Title: Liver proteome of lean and diet-induced obese mice treated with a long-acting glucagon analogue, with and without the glucagon receptor (1 to 90 of 360)

Mice on chow or high-fat diet received either vehicle or a long-acting glucagon analogue, and their livers were analysed by label-free proteomics. The high-fat groups include wild-type mice and mice lacking the glucagon receptor, which binds glucagon and signals through cAMP and protein kinase A. In the liver, glucagon promotes glucose output, amino acid breakdown and ureagenesis, and it suppresses lipogenesis. The study asked why chronic glucagon raises energy expenditure in obese but not lean mice.

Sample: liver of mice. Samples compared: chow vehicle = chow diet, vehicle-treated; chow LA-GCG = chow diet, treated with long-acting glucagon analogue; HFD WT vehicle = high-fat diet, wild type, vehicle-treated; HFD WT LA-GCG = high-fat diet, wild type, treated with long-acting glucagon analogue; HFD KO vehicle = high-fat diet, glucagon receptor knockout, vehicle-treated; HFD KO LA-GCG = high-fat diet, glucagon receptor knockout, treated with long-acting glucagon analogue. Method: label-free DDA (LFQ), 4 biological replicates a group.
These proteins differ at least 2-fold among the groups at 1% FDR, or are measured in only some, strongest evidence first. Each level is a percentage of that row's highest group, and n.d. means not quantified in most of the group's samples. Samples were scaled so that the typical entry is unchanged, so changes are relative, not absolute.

Acetoacetyl-CoA synthetase (Aacs): chow vehicle = 23, chow LA-GCG = 2, HFD WT vehicle = 31, HFD WT LA-GCG = 2, HFD KO vehicle = 88, HFD KO LA-GCG = 100; Cationic amino acid transporter 2 (Slc7a2): chow vehicle = 3, chow LA-GCG = 100, HFD WT vehicle = 2, HFD WT LA-GCG = 78, HFD KO vehicle = n.d., HFD KO LA-GCG = 2; Acylcarnitine hydrolase (Ces2c): chow vehicle = 100, chow LA-GCG = 4, HFD WT vehicle = 93, HFD WT LA-GCG = 18, HFD KO vehicle = 66, HFD KO LA-GCG = 98; Pyrethroid hydrolase Ces2e (Ces2e): chow vehicle = 57, chow LA-GCG = 8, HFD WT vehicle = 79, HFD WT LA-GCG = 24, HFD KO vehicle = 90, HFD KO LA-GCG = 100; Alanine--glyoxylate aminotransferase (Agxt): chow vehicle = 8, chow LA-GCG = 100, HFD WT vehicle = 9, HFD WT LA-GCG = 71, HFD KO vehicle = 4, HFD KO LA-GCG = 5; Liver carboxylesterase 1 (Ces1): chow vehicle = 76, chow LA-GCG = 11, HFD WT vehicle = 62, HFD WT LA-GCG = 12, HFD KO vehicle = 89, HFD KO LA-GCG = 100; Acetyl-CoA carboxylase 2 (Acacb): chow vehicle = 37, chow LA-GCG = 7, HFD WT vehicle = 16, HFD WT LA-GCG = 3, HFD KO vehicle = 51, HFD KO LA-GCG = 100; Cytochrome P450 2C50 (Cyp2c50): chow vehicle = 100, chow LA-GCG = 7, HFD WT vehicle = 77, HFD WT LA-GCG = 5, HFD KO vehicle = 66, HFD KO LA-GCG = 56; Ornithine aminotransferase, mitochondrial (Oat): chow vehicle = 17, chow LA-GCG = 100, HFD WT vehicle = 16, HFD WT LA-GCG = 70, HFD KO vehicle = 5, HFD KO LA-GCG = 5; Sodium-coupled neutral amino acid transporter 3 (Slc38a3): chow vehicle = 16, chow LA-GCG = 100, HFD WT vehicle = 13, HFD WT LA-GCG = 61, HFD KO vehicle = 6, HFD KO LA-GCG = 6; Tyrosine aminotransferase (Tat): chow vehicle = 11, chow LA-GCG = 100, HFD WT vehicle = 3, HFD WT LA-GCG = 61, HFD KO vehicle = 2, HFD KO LA-GCG = 9; Cytochrome P450 2F2 (Cyp2f2): chow vehicle = 78, chow LA-GCG = 16, HFD WT vehicle = 83, HFD WT LA-GCG = 33, HFD KO vehicle = 91, HFD KO LA-GCG = 100; Cystathionine gamma-lyase (Cth): chow vehicle = 19, chow LA-GCG = 100, HFD WT vehicle = 16, HFD WT LA-GCG = 65, HFD KO vehicle = 11, HFD KO LA-GCG = 10; Cytochrome P450 3A11 (Cyp3a11): chow vehicle = 13, chow LA-GCG = n.d., HFD WT vehicle = 20, HFD WT LA-GCG = 3, HFD KO vehicle = 64, HFD KO LA-GCG = 100; Estradiol 17-beta-dehydrogenase 2 (Hsd17b2): chow vehicle = 89, chow LA-GCG = 15, HFD WT vehicle = 87, HFD WT LA-GCG = 19, HFD KO vehicle = 95, HFD KO LA-GCG = 100; Glutaminase liver isoform, mitochondrial (Gls2): chow vehicle = 37, chow LA-GCG = 100, HFD WT vehicle = 17, HFD WT LA-GCG = 57, HFD KO vehicle = 7, HFD KO LA-GCG = 7; Cytochrome P450 2C54 (Cyp2c54): chow vehicle = 100, chow LA-GCG = 6, HFD WT vehicle = 42, HFD WT LA-GCG = 6, HFD KO vehicle = 50, HFD KO LA-GCG = 50; Fatty acid synthase (Fasn): chow vehicle = 59, chow LA-GCG = 31, HFD WT vehicle = 27, HFD WT LA-GCG = 10, HFD KO vehicle = 64, HFD KO LA-GCG = 100; Alpha-1-acid glycoprotein 2 (Orm2): chow vehicle = 7, chow LA-GCG = 100, HFD WT vehicle = n.d., HFD WT LA-GCG = n.d., HFD KO vehicle = n.d., HFD KO LA-GCG = n.d.; Glutamine synthetase (Glul): chow vehicle = 72, chow LA-GCG = 16, HFD WT vehicle = 88, HFD WT LA-GCG = 36, HFD KO vehicle = 95, HFD KO LA-GCG = 100; Nicotinamide N-methyltransferase (Nnmt): chow vehicle = 20, chow LA-GCG = 100, HFD WT vehicle = 18, HFD WT LA-GCG = 69, HFD KO vehicle = 6, HFD KO LA-GCG = 5.
UDP-glucose 4-epimerase (Gale): chow vehicle = 47, chow LA-GCG = 17, HFD WT vehicle = 56, HFD WT LA-GCG = 18, HFD KO vehicle = 100, HFD KO LA-GCG = 82; Sterol-4-alpha-carboxylate 3-dehydrogenase, decarboxylating (Nsdhl): chow vehicle = 59, chow LA-GCG = 12, HFD WT vehicle = 29, HFD WT LA-GCG = 4, HFD KO vehicle = 94, HFD KO LA-GCG = 100; Cytochrome P450 2A12 (Cyp2a12): chow vehicle = 75, chow LA-GCG = 17, HFD WT vehicle = 100, HFD WT LA-GCG = 42, HFD KO vehicle = 65, HFD KO LA-GCG = 73; Cytochrome P450 2C70 (Cyp2c70): chow vehicle = 100, chow LA-GCG = 27, HFD WT vehicle = 43, HFD WT LA-GCG = 9, HFD KO vehicle = 55, HFD KO LA-GCG = 80; 1,4-alpha-glucan-branching enzyme (Gbe1): chow vehicle = 58, chow LA-GCG = 20, HFD WT vehicle = 55, HFD WT LA-GCG = 27, HFD KO vehicle = 95, HFD KO LA-GCG = 100; Farnesyl pyrophosphate synthase (Fdps): chow vehicle = 91, chow LA-GCG = 32, HFD WT vehicle = 27, HFD WT LA-GCG = 5, HFD KO vehicle = 79, HFD KO LA-GCG = 100; Acetyl-coenzyme A synthetase, cytoplasmic (Acss2): chow vehicle = 74, chow LA-GCG = 36, HFD WT vehicle = 40, HFD WT LA-GCG = 11, HFD KO vehicle = 65, HFD KO LA-GCG = 100; Carbonic anhydrase 3 (Ca3): chow vehicle = 51, chow LA-GCG = 14, HFD WT vehicle = 75, HFD WT LA-GCG = 31, HFD KO vehicle = 85, HFD KO LA-GCG = 100; Pyrethroid hydrolase Ces2a (Ces2a): chow vehicle = 75, chow LA-GCG = 20, HFD WT vehicle = 55, HFD WT LA-GCG = 17, HFD KO vehicle = 60, HFD KO LA-GCG = 100; Membrane progesterone receptor epsilon (Paqr9): chow vehicle = 69, chow LA-GCG = 18, HFD WT vehicle = 83, HFD WT LA-GCG = 28, HFD KO vehicle = 100, HFD KO LA-GCG = 96; Vinexin (Sorbs3): chow vehicle = 27, chow LA-GCG = 99, HFD WT vehicle = 26, HFD WT LA-GCG = 100, HFD KO vehicle = 16, HFD KO LA-GCG = 16; 6-phosphofructo-2-kinase/fructose-2,6-bisphosphatase 1 (Pfkfb1): chow vehicle = 69, chow LA-GCG = 15, HFD WT vehicle = 55, HFD WT LA-GCG = 15, HFD KO vehicle = 97, HFD KO LA-GCG = 100; Mitochondrial adenyl nucleotide antiporter SLC25A25 (Slc25a25): chow vehicle = 24, chow LA-GCG = 100, HFD WT vehicle = 21, HFD WT LA-GCG = 69, HFD KO vehicle = 16, HFD KO LA-GCG = 21; Acetyl-CoA carboxylase 1 (Acaca): chow vehicle = 66, chow LA-GCG = 29, HFD WT vehicle = 36, HFD WT LA-GCG = 19, HFD KO vehicle = 81, HFD KO LA-GCG = 100; Ethanolamine kinase 2 (Etnk2): chow vehicle = 18, chow LA-GCG = 100, HFD WT vehicle = 24, HFD WT LA-GCG = 90, HFD KO vehicle = 13, HFD KO LA-GCG = 17; Adenylosuccinate synthetase isozyme 1 (Adss1): chow vehicle = 28, chow LA-GCG = 100, HFD WT vehicle = 23, HFD WT LA-GCG = 46, HFD KO vehicle = 17, HFD KO LA-GCG = 24; Cytochrome P450 2B10 (Cyp2b10): chow vehicle = 91, chow LA-GCG = 100, HFD WT vehicle = n.d., HFD WT LA-GCG = n.d., HFD KO vehicle = 17, HFD KO LA-GCG = 16; Regucalcin (Rgn): chow vehicle = 100, chow LA-GCG = 26, HFD WT vehicle = 81, HFD WT LA-GCG = 25, HFD KO vehicle = 92, HFD KO LA-GCG = 95; Aspartate aminotransferase, cytoplasmic (Got1): chow vehicle = 29, chow LA-GCG = 100, HFD WT vehicle = 18, HFD WT LA-GCG = 64, HFD KO vehicle = 10, HFD KO LA-GCG = 9; Excitatory amino acid transporter 2 (Slc1a2): chow vehicle = 37, chow LA-GCG = 100, HFD WT vehicle = 28, HFD WT LA-GCG = 98, HFD KO vehicle = 13, HFD KO LA-GCG = 16; Mitochondrial ornithine transporter 1 (Slc25a15): chow vehicle = 45, chow LA-GCG = 100, HFD WT vehicle = 33, HFD WT LA-GCG = 83, HFD KO vehicle = 23, HFD KO LA-GCG = 21.
Inter-alpha-trypsin inhibitor heavy chain H2 (Itih2): chow vehicle = 22, chow LA-GCG = 84, HFD WT vehicle = 33, HFD WT LA-GCG = 100, HFD KO vehicle = 29, HFD KO LA-GCG = 26; Leukocyte elastase inhibitor A (Serpinb1a): chow vehicle = 7, chow LA-GCG = n.d., HFD WT vehicle = 33, HFD WT LA-GCG = 21, HFD KO vehicle = 100, HFD KO LA-GCG = 60; Carbonic anhydrase 14 (Ca14): chow vehicle = 43, chow LA-GCG = 100, HFD WT vehicle = 30, HFD WT LA-GCG = 54, HFD KO vehicle = 22, HFD KO LA-GCG = 15; Huntingtin-interacting protein 1-related protein (Hip1r): chow vehicle = 22, chow LA-GCG = 100, HFD WT vehicle = 18, HFD WT LA-GCG = 53, HFD KO vehicle = 13, HFD KO LA-GCG = 16; Sulfate anion transporter 1 (Slc26a1): chow vehicle = 61, chow LA-GCG = 100, HFD WT vehicle = 44, HFD WT LA-GCG = 80, HFD KO vehicle = 35, HFD KO LA-GCG = 27; Cytochrome P450 2C37 (Cyp2c37): chow vehicle = 100, chow LA-GCG = 9, HFD WT vehicle = 96, HFD WT LA-GCG = 5, HFD KO vehicle = 81, HFD KO LA-GCG = 59; Cytochrome P450 4A12A (Cyp4a12a): chow vehicle = 56, chow LA-GCG = 12, HFD WT vehicle = 67, HFD WT LA-GCG = 21, HFD KO vehicle = 78, HFD KO LA-GCG = 100; Major urinary protein 20 (Mup20): chow vehicle = 40, chow LA-GCG = 11, HFD WT vehicle = 74, HFD WT LA-GCG = 32, HFD KO vehicle = 100, HFD KO LA-GCG = 93; Corticosteroid-binding globulin (Serpina6): chow vehicle = 18, chow LA-GCG = 66, HFD WT vehicle = 18, HFD WT LA-GCG = 100, HFD KO vehicle = 17, HFD KO LA-GCG = 24; Cytochrome P450 2C29 (Cyp2c29): chow vehicle = 100, chow LA-GCG = 32, HFD WT vehicle = 28, HFD WT LA-GCG = 11, HFD KO vehicle = 22, HFD KO LA-GCG = 32; Major urinary protein 6 (Mup6/Mup11/Mup18): chow vehicle = 75, chow LA-GCG = 9, HFD WT vehicle = 80, HFD WT LA-GCG = 27, HFD KO vehicle = 86, HFD KO LA-GCG = 100; Ethanolamine-phosphate phospho-lyase (Etnppl): chow vehicle = 12, chow LA-GCG = 100, HFD WT vehicle = 17, HFD WT LA-GCG = 72, HFD KO vehicle = 11, HFD KO LA-GCG = 12; Pyruvate kinase PKLR (Pklr): chow vehicle = 64, chow LA-GCG = 17, HFD WT vehicle = 48, HFD WT LA-GCG = 23, HFD KO vehicle = 90, HFD KO LA-GCG = 100; Alpha-aminoadipic semialdehyde synthase, mitochondrial (Aass): chow vehicle = 29, chow LA-GCG = 100, HFD WT vehicle = 22, HFD WT LA-GCG = 42, HFD KO vehicle = 14, HFD KO LA-GCG = 16; Glycine dehydrogenase (decarboxylating), mitochondrial (Gldc): chow vehicle = 67, chow LA-GCG = 100, HFD WT vehicle = 39, HFD WT LA-GCG = 52, HFD KO vehicle = 21, HFD KO LA-GCG = 25; Aldehyde dehydrogenase family 3 member A2 (Aldh3a2): chow vehicle = 44, chow LA-GCG = 19, HFD WT vehicle = 94, HFD WT LA-GCG = 100, HFD KO vehicle = 89, HFD KO LA-GCG = 74; 2-oxoglutarate dehydrogenase complex component E1 (Ogdh): chow vehicle = 41, chow LA-GCG = 100, HFD WT vehicle = 39, HFD WT LA-GCG = 70, HFD KO vehicle = 35, HFD KO LA-GCG = 38; Carboxylesterase 1D (Ces1d): chow vehicle = 59, chow LA-GCG = 21, HFD WT vehicle = 70, HFD WT LA-GCG = 31, HFD KO vehicle = 86, HFD KO LA-GCG = 100; Sequestosome-1 (Sqstm1): chow vehicle = 12, chow LA-GCG = 22, HFD WT vehicle = 27, HFD WT LA-GCG = 100, HFD KO vehicle = 20, HFD KO LA-GCG = 26; 2-oxoadipate dehydrogenase complex component E1 (Dhtkd1): chow vehicle = 94, chow LA-GCG = 100, HFD WT vehicle = 43, HFD WT LA-GCG = 39, HFD KO vehicle = 23, HFD KO LA-GCG = 26; Carboxylesterase 3A (Ces3a): chow vehicle = 67, chow LA-GCG = 17, HFD WT vehicle = 100, HFD WT LA-GCG = 39, HFD KO vehicle = 77, HFD KO LA-GCG = 98.
Fatty acid-binding protein, liver (Fabp1): chow vehicle = 55, chow LA-GCG = 19, HFD WT vehicle = 54, HFD WT LA-GCG = 39, HFD KO vehicle = 100, HFD KO LA-GCG = 76; 17-beta-hydroxysteroid dehydrogenase type 6 (Hsd17b6): chow vehicle = 42, chow LA-GCG = n.d., HFD WT vehicle = 57, HFD WT LA-GCG = 20, HFD KO vehicle = 100, HFD KO LA-GCG = 81; 2-amino-3-carboxymuconate-6-semialdehyde decarboxylase (Acmsd): chow vehicle = 7, chow LA-GCG = 100, HFD WT vehicle = n.d., HFD WT LA-GCG = 44, HFD KO vehicle = 22, HFD KO LA-GCG = 11; Acyl-coenzyme A thioesterase 1 (Acot1): chow vehicle = 39, chow LA-GCG = 20, HFD WT vehicle = 63, HFD WT LA-GCG = 100, HFD KO vehicle = 57, HFD KO LA-GCG = 41; Solute carrier organic anion transporter family member 1A1 (Slco1a1): chow vehicle = 81, chow LA-GCG = 7, HFD WT vehicle = 88, HFD WT LA-GCG = 21, HFD KO vehicle = 72, HFD KO LA-GCG = 100; Sodium/potassium-transporting ATPase subunit beta-1 (Atp1b1): chow vehicle = 43, chow LA-GCG = 100, HFD WT vehicle = 32, HFD WT LA-GCG = 63, HFD KO vehicle = 28, HFD KO LA-GCG = 32; Ergosterol biosynthetic protein 28 homolog (Erg28): chow vehicle = 73, chow LA-GCG = 36, HFD WT vehicle = 70, HFD WT LA-GCG = 29, HFD KO vehicle = 97, HFD KO LA-GCG = 100; Argininosuccinate synthase (Ass1): chow vehicle = 46, chow LA-GCG = 100, HFD WT vehicle = 32, HFD WT LA-GCG = 68, HFD KO vehicle = 17, HFD KO LA-GCG = 17; Sodium/potassium-transporting ATPase subunit alpha-1 (Atp1a1): chow vehicle = 58, chow LA-GCG = 100, HFD WT vehicle = 46, HFD WT LA-GCG = 75, HFD KO vehicle = 40, HFD KO LA-GCG = 41; Aldehyde oxidase 3 (Aox3): chow vehicle = 70, chow LA-GCG = 20, HFD WT vehicle = 93, HFD WT LA-GCG = 33, HFD KO vehicle = 100, HFD KO LA-GCG = 97; Ester hydrolase C11orf54 homolog (Q91V76): chow vehicle = 66, chow LA-GCG = 32, HFD WT vehicle = 84, HFD WT LA-GCG = 50, HFD KO vehicle = 93, HFD KO LA-GCG = 100; Phenylalanine-4-hydroxylase (Pah): chow vehicle = 28, chow LA-GCG = 100, HFD WT vehicle = 36, HFD WT LA-GCG = 66, HFD KO vehicle = 21, HFD KO LA-GCG = 21; Argininosuccinate lyase (Asl): chow vehicle = 41, chow LA-GCG = 100, HFD WT vehicle = 29, HFD WT LA-GCG = 60, HFD KO vehicle = 26, HFD KO LA-GCG = 27; Carboxylesterase 1E (Ces1e): chow vehicle = 47, chow LA-GCG = 29, HFD WT vehicle = 67, HFD WT LA-GCG = 30, HFD KO vehicle = 85, HFD KO LA-GCG = 100; UDP-glucuronosyltransferase 1A9 (Ugt1a9/Ugt1a7): chow vehicle = 55, chow LA-GCG = 100, HFD WT vehicle = 32, HFD WT LA-GCG = 97, HFD KO vehicle = 26, HFD KO LA-GCG = 22; Solute carrier family 2, facilitated glucose transporter member 2 (Slc2a2): chow vehicle = 100, chow LA-GCG = 23, HFD WT vehicle = 63, HFD WT LA-GCG = 27, HFD KO vehicle = 68, HFD KO LA-GCG = 62; Carboxylesterase 3B (Ces3b): chow vehicle = 84, chow LA-GCG = 13, HFD WT vehicle = 100, HFD WT LA-GCG = 17, HFD KO vehicle = 52, HFD KO LA-GCG = 68; L-serine dehydratase/L-threonine deaminase (Sds): chow vehicle = 32, chow LA-GCG = 100, HFD WT vehicle = 25, HFD WT LA-GCG = 63, HFD KO vehicle = 11, HFD KO LA-GCG = 12; Beta-ureidopropionase (Upb1): chow vehicle = 89, chow LA-GCG = 100, HFD WT vehicle = 50, HFD WT LA-GCG = 19, HFD KO vehicle = 37, HFD KO LA-GCG = 54; Stress-70 protein, mitochondrial (Hspa9): chow vehicle = 49, chow LA-GCG = 100, HFD WT vehicle = 52, HFD WT LA-GCG = 99, HFD KO vehicle = 42, HFD KO LA-GCG = 41; Sulfotransferase 1A1 (Sult1a1): chow vehicle = 38, chow LA-GCG = 100, HFD WT vehicle = 38, HFD WT LA-GCG = 98, HFD KO vehicle = 24, HFD KO LA-GCG = 28.
1-acyl-sn-glycerol-3-phosphate acyltransferase gamma (Agpat3): chow vehicle = 64, chow LA-GCG = 28, HFD WT vehicle = 93, HFD WT LA-GCG = 64, HFD KO vehicle = 100, HFD KO LA-GCG = 72; S-adenosylmethionine synthase isoform type-1 (Mat1a): chow vehicle = 35, chow LA-GCG = 100, HFD WT vehicle = 37, HFD WT LA-GCG = 80, HFD KO vehicle = 28, HFD KO LA-GCG = 29; Catechol O-methyltransferase (Comt): chow vehicle = 94, chow LA-GCG = 33, HFD WT vehicle = 84, HFD WT LA-GCG = 47, HFD KO vehicle = 85, HFD KO LA-GCG = 100; Sodium- and chloride-dependent betaine transporter (Slc6a12): chow vehicle = 50, chow LA-GCG = 100, HFD WT vehicle = 40, HFD WT LA-GCG = 66, HFD KO vehicle = 25, HFD KO LA-GCG = 26; N(G),N(G)-dimethylarginine dimethylaminohydrolase 1 (Ddah1): chow vehicle = 40, chow LA-GCG = 24, HFD WT vehicle = 71, HFD WT LA-GCG = 32, HFD KO vehicle = 100, HFD KO LA-GCG = 91; Acyl-coenzyme A thioesterase 2, mitochondrial (Acot2): chow vehicle = 13, chow LA-GCG = 12, HFD WT vehicle = 53, HFD WT LA-GCG = 100, HFD KO vehicle = 29, HFD KO LA-GCG = 26.

Amino acid catabolism and transport proteins, including tyrosine aminotransferase, ornithine aminotransferase, liver glutaminase, cystathionine gamma-lyase, Agxt, Nnmt, Slc38a3 and Slc7a2, rise with the analogue on both diets but stay low in receptor-knockout livers. Lipogenic enzymes such as fatty acid synthase, acetyl-CoA carboxylase 2 and Acss2 move the other way, falling with treatment in wild-type mice and staying high in knockouts.